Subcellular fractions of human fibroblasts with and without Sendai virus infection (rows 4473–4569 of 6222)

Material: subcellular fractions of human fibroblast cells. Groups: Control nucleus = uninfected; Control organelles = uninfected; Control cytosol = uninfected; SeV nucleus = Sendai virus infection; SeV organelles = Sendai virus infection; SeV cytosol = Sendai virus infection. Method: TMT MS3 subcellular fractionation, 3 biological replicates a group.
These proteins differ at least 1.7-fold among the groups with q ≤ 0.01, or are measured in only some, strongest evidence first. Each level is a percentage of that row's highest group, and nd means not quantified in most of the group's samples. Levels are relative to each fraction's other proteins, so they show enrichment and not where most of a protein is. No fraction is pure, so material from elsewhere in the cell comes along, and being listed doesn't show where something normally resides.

* SARM1 (NAD(+) hydrolase SARM1) [Q6SZW1]; Control nucleus = 36, Control organelles = 58, Control cytosol = 96, SeV nucleus = 36, SeV organelles = 58, SeV cytosol = 100
* MDN1 (Midasin) [Q9NU22]; Control nucleus = 89, Control organelles = 40, Control cytosol = 43, SeV nucleus = 100, SeV organelles = 37, SeV cytosol = 38
* TEP1 (Telomerase protein component 1) [Q99973]; Control nucleus = 29, Control organelles = 81, Control cytosol = 87, SeV nucleus = 30, SeV organelles = 75, SeV cytosol = 100
* RBMXL1 (RNA binding motif protein, X-linked-like-1) [Q96E39]; Control nucleus = 100, Control organelles = 19, Control cytosol = 13, SeV nucleus = 82, SeV organelles = 19, SeV cytosol = 12
* RPLP0 (Large ribosomal subunit protein uL10) [P05388]; Control nucleus = 40, Control organelles = 100, Control cytosol = 37, SeV nucleus = 44, SeV organelles = 93, SeV cytosol = 37
* CYB5A (Cytochrome b5) [P00167]; Control nucleus = 96, Control organelles = 79, Control cytosol = 28, SeV nucleus = 100, SeV organelles = 82, SeV cytosol = 20
* SLC25A22 (Mitochondrial glutamate carrier 1) [Q9H936]; Control nucleus = 95, Control organelles = 87, Control cytosol = 20, SeV nucleus = 86, SeV organelles = 100, SeV cytosol = 20
* RNASEH2A (Ribonuclease H2 subunit A) [O75792]; Control nucleus = 74, Control organelles = 36, Control cytosol = 97, SeV nucleus = 81, SeV organelles = 36, SeV cytosol = 100
* POP4 (Ribonuclease P protein subunit p29) [O95707]; Control nucleus = 98, Control organelles = 22, Control cytosol = 33, SeV nucleus = 100, SeV organelles = 22, SeV cytosol = 42
* EIF4ENIF1 (Eukaryotic translation initiation factor 4E transporter) [Q9NRA8]; Control nucleus = 32, Control organelles = 64, Control cytosol = 100, SeV nucleus = 35, SeV organelles = 69, SeV cytosol = 80
* PLCB4 (1-phosphatidylinositol 4,5-bisphosphate phosphodiesterase beta-4) [Q15147]; Control nucleus = 55, Control organelles = 93, Control cytosol = 30, SeV nucleus = 56, SeV organelles = 100, SeV cytosol = 33
* FAM3A (Protein FAM3A) [P98173]; Control nucleus = 51, Control organelles = 98, Control cytosol = 19, SeV nucleus = 44, SeV organelles = 100, SeV cytosol = 17
* CNOT11 (CCR4-NOT transcription complex subunit 11) [Q9UKZ1]; Control nucleus = 41, Control organelles = 100, Control cytosol = 27, SeV nucleus = 42, SeV organelles = 89, SeV cytosol = 32
* FOSL2 (Fos-related antigen 2) [P15408]; Control nucleus = 90, Control organelles = 15, Control cytosol = 27, SeV nucleus = 100, SeV organelles = 16, SeV cytosol = 26
* RASA3 (Ras GTPase-activating protein 3) [Q14644]; Control nucleus = 61, Control organelles = 95, Control cytosol = 41, SeV nucleus = 59, SeV organelles = 100, SeV cytosol = 42
* RCOR3 (REST corepressor 3) [Q9P2K3]; Control nucleus = 88, Control organelles = 26, Control cytosol = 22, SeV nucleus = 100, SeV organelles = 20, SeV cytosol = 22
* MRPL23 (Large ribosomal subunit protein uL23m) [Q16540]; Control nucleus = 95, Control organelles = 100, Control cytosol = 28, SeV nucleus = 79, SeV organelles = 93, SeV cytosol = 25
* ZFYVE1 (Zinc finger FYVE domain-containing protein 1) [Q9HBF4]; Control nucleus = 36, Control organelles = 60, Control cytosol = 100, SeV nucleus = 36, SeV organelles = 58, SeV cytosol = 99
* EEA1 (Early endosome antigen 1) [Q15075]; Control nucleus = 40, Control organelles = 87, Control cytosol = 70, SeV nucleus = 37, SeV organelles = 100, SeV cytosol = 61
* TMEM120A (Transmembrane protein 120A) [Q9BXJ8]; Control nucleus = 72, Control organelles = 100, Control cytosol = 22, SeV nucleus = 79, SeV organelles = 94, SeV cytosol = 18
* ACAA1 (3-ketoacyl-CoA thiolase, peroxisomal) [P09110]; Control nucleus = 71, Control organelles = 100, Control cytosol = 37, SeV nucleus = 75, SeV organelles = 91, SeV cytosol = 34
* TNS1 (Tensin-1) [Q9HBL0]; Control nucleus = 100, Control organelles = 76, Control cytosol = 40, SeV nucleus = 96, SeV organelles = 79, SeV cytosol = 34
* TOM1 (Target of Myb1 membrane trafficking protein) [O60784]; Control nucleus = 25, Control organelles = 40, Control cytosol = 96, SeV nucleus = 29, SeV organelles = 45, SeV cytosol = 100
* FAM111A (Serine protease FAM111A) [Q96PZ2]; Control nucleus = 87, Control organelles = 77, Control cytosol = 44, SeV nucleus = 100, SeV organelles = 81, SeV cytosol = 35
* RPL35 (Large ribosomal subunit protein uL29) [P42766]; Control nucleus = 40, Control organelles = 90, Control cytosol = 37, SeV nucleus = 46, SeV organelles = 100, SeV cytosol = 36
* TMEM50A (Transmembrane protein 50A) [O95807]; Control nucleus = 42, Control organelles = 100, Control cytosol = 26, SeV nucleus = 35, SeV organelles = 100, SeV cytosol = 26
* USP48 (Ubiquitin carboxyl-terminal hydrolase 48) [Q86UV5]; Control nucleus = 100, Control organelles = 24, Control cytosol = 29, SeV nucleus = 90, SeV organelles = 22, SeV cytosol = 26
* TEPSIN (AP-4 complex accessory subunit Tepsin) [Q96N21]; Control nucleus = 30, Control organelles = 37, Control cytosol = 100, SeV nucleus = 32, SeV organelles = 47, SeV cytosol = 97
* TSG101 (Tumor susceptibility gene 101 protein) [Q99816]; Control nucleus = 41, Control organelles = 74, Control cytosol = 92, SeV nucleus = 37, SeV organelles = 68, SeV cytosol = 100
* MRPL55 (Large ribosomal subunit protein mL55) [Q7Z7F7]; Control nucleus = 62, Control organelles = 100, Control cytosol = 16, SeV nucleus = 54, SeV organelles = 78, SeV cytosol = 16
* PAM (Peptidyl-glycine alpha-amidating monooxygenase) [P19021]; Control nucleus = 43, Control organelles = 100, Control cytosol = 44, SeV nucleus = 41, SeV organelles = 85, SeV cytosol = 42
* PNO1 (RNA-binding protein PNO1) [Q9NRX1]; Control nucleus = 100, Control organelles = 41, Control cytosol = 66, SeV nucleus = 92, SeV organelles = 36, SeV cytosol = 68
* EXOC5 (Exocyst complex component 5) [O00471]; Control nucleus = 58, Control organelles = 100, Control cytosol = 35, SeV nucleus = 57, SeV organelles = 94, SeV cytosol = 41
* TGFBRAP1 (Transforming growth factor-beta receptor-associated protein 1) [Q8WUH2]; Control nucleus = 35, Control organelles = 85, Control cytosol = 66, SeV nucleus = 38, SeV organelles = 100, SeV cytosol = 61
* PAPOLA (Poly(A) polymerase alpha) [P51003]; Control nucleus = 62, Control organelles = 34, Control cytosol = 87, SeV nucleus = 57, SeV organelles = 33, SeV cytosol = 100
* CAMSAP2 (Calmodulin-regulated spectrin-associated protein 2) [Q08AD1]; Control nucleus = 42, Control organelles = 83, Control cytosol = 100, SeV nucleus = 42, SeV organelles = 82, SeV cytosol = 99
* EHD2 (EH domain-containing protein 2) [Q9NZN4]; Control nucleus = 70, Control organelles = 88, Control cytosol = 42, SeV nucleus = 68, SeV organelles = 100, SeV cytosol = 42
* FARSB (Phenylalanine--tRNA ligase beta subunit) [Q9NSD9]; Control nucleus = 42, Control organelles = 100, Control cytosol = 44, SeV nucleus = 43, SeV organelles = 92, SeV cytosol = 39
* AP4B1 (AP-4 complex subunit beta-1) [Q9Y6B7]; Control nucleus = 31, Control organelles = 60, Control cytosol = 97, SeV nucleus = 32, SeV organelles = 66, SeV cytosol = 100
* SLC9A6 (Sodium/hydrogen exchanger 6) [Q92581]; Control nucleus = 44, Control organelles = 89, Control cytosol = 33, SeV nucleus = 48, SeV organelles = 100, SeV cytosol = 31
* AP1S2 (AP-1 complex subunit sigma-2) [P56377]; Control nucleus = 35, Control organelles = 71, Control cytosol = 100, SeV nucleus = 35, SeV organelles = 76, SeV cytosol = 99
* RPS6 (Small ribosomal subunit protein eS6) [P62753]; Control nucleus = 42, Control organelles = 100, Control cytosol = 44, SeV nucleus = 38, SeV organelles = 100, SeV cytosol = 43
* EIF2AK4 (eIF-2-alpha kinase GCN2) [Q9P2K8]; Control nucleus = 42, Control organelles = 100, Control cytosol = 65, SeV nucleus = 40, SeV organelles = 90, SeV cytosol = 65
* OXNAD1 (Oxidoreductase NAD-binding domain-containing protein 1) [Q96HP4]; Control nucleus = 65, Control organelles = 100, Control cytosol = 36, SeV nucleus = 62, SeV organelles = 82, SeV cytosol = 38
* MAST4 (Microtubule-associated serine/threonine-protein kinase 4) [O15021]; Control nucleus = 25, Control organelles = 42, Control cytosol = 100, SeV nucleus = 27, SeV organelles = 46, SeV cytosol = 93
* HSPA1L (Heat shock 70 kDa protein 1-like) [P34931]; Control nucleus = 21, Control organelles = 18, Control cytosol = 100, SeV nucleus = 21, SeV organelles = 20, SeV cytosol = 86
* TGFB1 (Transforming growth factor beta-1 proprotein) [P01137]; Control nucleus = 62, Control organelles = 98, Control cytosol = 40, SeV nucleus = 64, SeV organelles = 100, SeV cytosol = 41
* YKT6 (Synaptobrevin homolog YKT6) [O15498]; Control nucleus = 39, Control organelles = 91, Control cytosol = 97, SeV nucleus = 38, SeV organelles = 100, SeV cytosol = 97
* MLLT1 (Protein ENL) [Q03111]; Control nucleus = 100, Control organelles = 37, Control cytosol = 49, SeV nucleus = 95, SeV organelles = 29, SeV cytosol = 55
* TLN1 (Talin-1) [Q9Y490]; Control nucleus = 46, Control organelles = 48, Control cytosol = 100, SeV nucleus = 47, SeV organelles = 54, SeV cytosol = 96
* IDH3B (Isocitrate dehydrogenase [NAD] subunit beta, mitochondrial) [O43837]; Control nucleus = 85, Control organelles = 99, Control cytosol = 37, SeV nucleus = 86, SeV organelles = 100, SeV cytosol = 39
* RPS6KA4 (Ribosomal protein S6 kinase alpha-4) [O75676]; Control nucleus = 100, Control organelles = 41, Control cytosol = 67, SeV nucleus = 87, SeV organelles = 35, SeV cytosol = 74
* BLTP3A (Bridge-like lipid transfer protein family member 3A) [Q6BDS2]; Control nucleus = 22, Control organelles = 46, Control cytosol = 94, SeV nucleus = 24, SeV organelles = 57, SeV cytosol = 100
* P3H4 (Endoplasmic reticulum protein SC65) [Q92791]; Control nucleus = 86, Control organelles = 98, Control cytosol = 28, SeV nucleus = 85, SeV organelles = 100, SeV cytosol = 26
* SLIT3 (Slit homolog 3 protein) [O75094]; Control nucleus = 68, Control organelles = 96, Control cytosol = 35, SeV nucleus = 80, SeV organelles = 100, SeV cytosol = 34
* MITD1 (MIT domain-containing protein 1) [Q8WV92]; Control nucleus = 66, Control organelles = 92, Control cytosol = 30, SeV nucleus = 59, SeV organelles = 100, SeV cytosol = 28
* FOXP4 (Forkhead box protein P4) [Q8IVH2]; Control nucleus = 100, Control organelles = 34, Control cytosol = 41, SeV nucleus = 90, SeV organelles = 27, SeV cytosol = 40
* RPL9 (Large ribosomal subunit protein uL6) [P32969]; Control nucleus = 49, Control organelles = 98, Control cytosol = 39, SeV nucleus = 51, SeV organelles = 100, SeV cytosol = 38
* BYSL (Bystin) [Q13895]; Control nucleus = 88, Control organelles = 38, Control cytosol = 68, SeV nucleus = 100, SeV organelles = 35, SeV cytosol = 76
* POLD1 (DNA polymerase delta catalytic subunit) [P28340]; Control nucleus = 90, Control organelles = 38, Control cytosol = 88, SeV nucleus = 85, SeV organelles = 34, SeV cytosol = 100
* TRIOBP (TRIO and F-actin-binding protein) [Q9H2D6]; Control nucleus = 84, Control organelles = 93, Control cytosol = 38, SeV nucleus = 88, SeV organelles = 100, SeV cytosol = 40
* KNL1 (Outer kinetochore KNL1 complex subunit KNL1) [Q8NG31]; Control nucleus = 91, Control organelles = 38, Control cytosol = 61, SeV nucleus = 100, SeV organelles = 35, SeV cytosol = 56
* PLPP1 (Phospholipid phosphatase 1) [O14494]; Control nucleus = 50, Control organelles = 100, Control cytosol = 22, SeV nucleus = 48, SeV organelles = 95, SeV cytosol = 22
* MED20 (Mediator of RNA polymerase II transcription subunit 20) [Q9H944]; Control nucleus = 96, Control organelles = 35, Control cytosol = 91, SeV nucleus = 100, SeV organelles = 33, SeV cytosol = 92
* GIT2 (ARF GTPase-activating protein GIT2) [Q14161]; Control nucleus = 40, Control organelles = 65, Control cytosol = 100, SeV nucleus = 38, SeV organelles = 66, SeV cytosol = 94
* NCKAP1 (Nck-associated protein 1) [Q9Y2A7]; Control nucleus = 37, Control organelles = 88, Control cytosol = 59, SeV nucleus = 36, SeV organelles = 100, SeV cytosol = 55
* CCNB2 (G2/mitotic-specific cyclin-B2) [O95067]; Control nucleus = 55, Control organelles = 91, Control cytosol = 34, SeV nucleus = 67, SeV organelles = 100, SeV cytosol = 32
* IGF2BP3 (Insulin-like growth factor 2 mRNA-binding protein 3) [O00425]; Control nucleus = 42, Control organelles = 100, Control cytosol = 38, SeV nucleus = 40, SeV organelles = 84, SeV cytosol = 38
* CEP350 (Centrosome-associated protein 350) [Q5VT06]; Control nucleus = 41, Control organelles = 59, Control cytosol = 95, SeV nucleus = 43, SeV organelles = 62, SeV cytosol = 100
* NID2 (Nidogen-2) [Q14112]; Control nucleus = 100, Control organelles = 94, Control cytosol = 45, SeV nucleus = 94, SeV organelles = 90, SeV cytosol = 40
* CINP (Cyclin-dependent kinase 2-interacting protein) [Q9BW66]; Control nucleus = 31, Control organelles = 72, Control cytosol = 100, SeV nucleus = 35, SeV organelles = 69, SeV cytosol = 98
* SBNO1 (Protein strawberry notch homolog 1) [A3KN83]; Control nucleus = 65, Control organelles = 40, Control cytosol = 89, SeV nucleus = 62, SeV organelles = 38, SeV cytosol = 100
* SPATS2L (SPATS2-like protein) [Q9NUQ6]; Control nucleus = 60, Control organelles = 95, Control cytosol = 36, SeV nucleus = 61, SeV organelles = 100, SeV cytosol = 36
* FUNDC2 (FUN14 domain-containing protein 2) [Q9BWH2]; Control nucleus = 68, Control organelles = 100, Control cytosol = 23, SeV nucleus = 68, SeV organelles = 84, SeV cytosol = 21
* KBTBD2 (Kelch repeat and BTB domain-containing protein 2) [Q8IY47]; Control nucleus = 22, Control organelles = 29, Control cytosol = 80, SeV nucleus = 22, SeV organelles = 28, SeV cytosol = 100
* CCDC124 (Coiled-coil domain-containing protein 124) [Q96CT7]; Control nucleus = 36, Control organelles = 100, Control cytosol = 86, SeV nucleus = 35, SeV organelles = 87, SeV cytosol = 80
* TDRD7 (Tudor domain-containing protein 7) [Q8NHU6]; Control nucleus = 33, Control organelles = 51, Control cytosol = 78, SeV nucleus = 40, SeV organelles = 66, SeV cytosol = 100
* SNAPIN (SNARE-associated protein Snapin) [O95295]; Control nucleus = 37, Control organelles = 93, Control cytosol = 100, SeV nucleus = 34, SeV organelles = 99, SeV cytosol = 99
* ROBO2 (Roundabout homolog 2) [Q9HCK4]; Control nucleus = 75, Control organelles = 94, Control cytosol = 29, SeV nucleus = 68, SeV organelles = 100, SeV cytosol = 29
* NISCH (Nischarin) [Q9Y2I1]; Control nucleus = 36, Control organelles = 73, Control cytosol = 94, SeV nucleus = 38, SeV organelles = 71, SeV cytosol = 100
* MRPL50 (Large ribosomal subunit protein mL50) [Q8N5N7]; Control nucleus = 77, Control organelles = 100, Control cytosol = 44, SeV nucleus = 69, SeV organelles = 95, SeV cytosol = 41
* NUP58 (Nucleoporin p58/p45) [Q9BVL2]; Control nucleus = 94, Control organelles = 32, Control cytosol = 45, SeV nucleus = 100, SeV organelles = 35, SeV cytosol = 41
* RAP2B (Ras-related protein Rap-2b) [P61225]; Control nucleus = 55, Control organelles = 95, Control cytosol = 15, SeV nucleus = 48, SeV organelles = 100, SeV cytosol = 14
* CTTNBP2NL (CTTNBP2 N-terminal-like protein) [Q9P2B4]; Control nucleus = 58, Control organelles = 44, Control cytosol = 100, SeV nucleus = 69, SeV organelles = 46, SeV cytosol = 96
* PDIA4 (Protein disulfide-isomerase A4) [P13667]; Control nucleus = 73, Control organelles = 100, Control cytosol = 41, SeV nucleus = 72, SeV organelles = 92, SeV cytosol = 42
* NFYC (Nuclear transcription factor Y subunit gamma) [Q13952]; Control nucleus = 100, Control organelles = 23, Control cytosol = 43, SeV nucleus = 95, SeV organelles = 24, SeV cytosol = 50
* CAVIN3 (Caveolae-associated protein 3) [Q969G5]; Control nucleus = 77, Control organelles = 100, Control cytosol = 34, SeV nucleus = 76, SeV organelles = 100, SeV cytosol = 35
* RPS23 (Small ribosomal subunit protein uS12) [P62266]; Control nucleus = 48, Control organelles = 100, Control cytosol = 41, SeV nucleus = 50, SeV organelles = 100, SeV cytosol = 38
* VPS33B (Vacuolar protein sorting-associated protein 33B) [Q9H267]; Control nucleus = 39, Control organelles = 74, Control cytosol = 100, SeV nucleus = 35, SeV organelles = 70, SeV cytosol = 95
* TTF1 (Transcription termination factor 1) [Q15361]; Control nucleus = 77, Control organelles = 16, Control cytosol = 15, SeV nucleus = 100, SeV organelles = 16, SeV cytosol = 13
* RNF123 (E3 ubiquitin-protein ligase RNF123) [Q5XPI4]; Control nucleus = 33, Control organelles = 35, Control cytosol = 100, SeV nucleus = 33, SeV organelles = 39, SeV cytosol = 98
* CNPY4 (Protein canopy homolog 4) [Q8N129]; Control nucleus = 75, Control organelles = 99, Control cytosol = 40, SeV nucleus = 70, SeV organelles = 100, SeV cytosol = 42
* WDR13 (WD repeat-containing protein 13) [Q9H1Z4]; Control nucleus = 38, Control organelles = 56, Control cytosol = 98, SeV nucleus = 36, SeV organelles = 64, SeV cytosol = 100
* CABIN1 (Calcineurin-binding protein cabin-1) [Q9Y6J0]; Control nucleus = 83, Control organelles = 33, Control cytosol = 90, SeV nucleus = 68, SeV organelles = 31, SeV cytosol = 100
* BRD1 (Bromodomain-containing protein 1) [O95696]; Control nucleus = 100, Control organelles = 41, Control cytosol = 35, SeV nucleus = 96, SeV organelles = 35, SeV cytosol = 37
* EIF3J (Eukaryotic translation initiation factor 3 subunit J) [O75822]; Control nucleus = 32, Control organelles = 49, Control cytosol = 100, SeV nucleus = 29, SeV organelles = 45, SeV cytosol = 95
* FMNL2 (Formin-like protein 2) [Q96PY5]; Control nucleus = 49, Control organelles = 91, Control cytosol = 39, SeV nucleus = 52, SeV organelles = 100, SeV cytosol = 38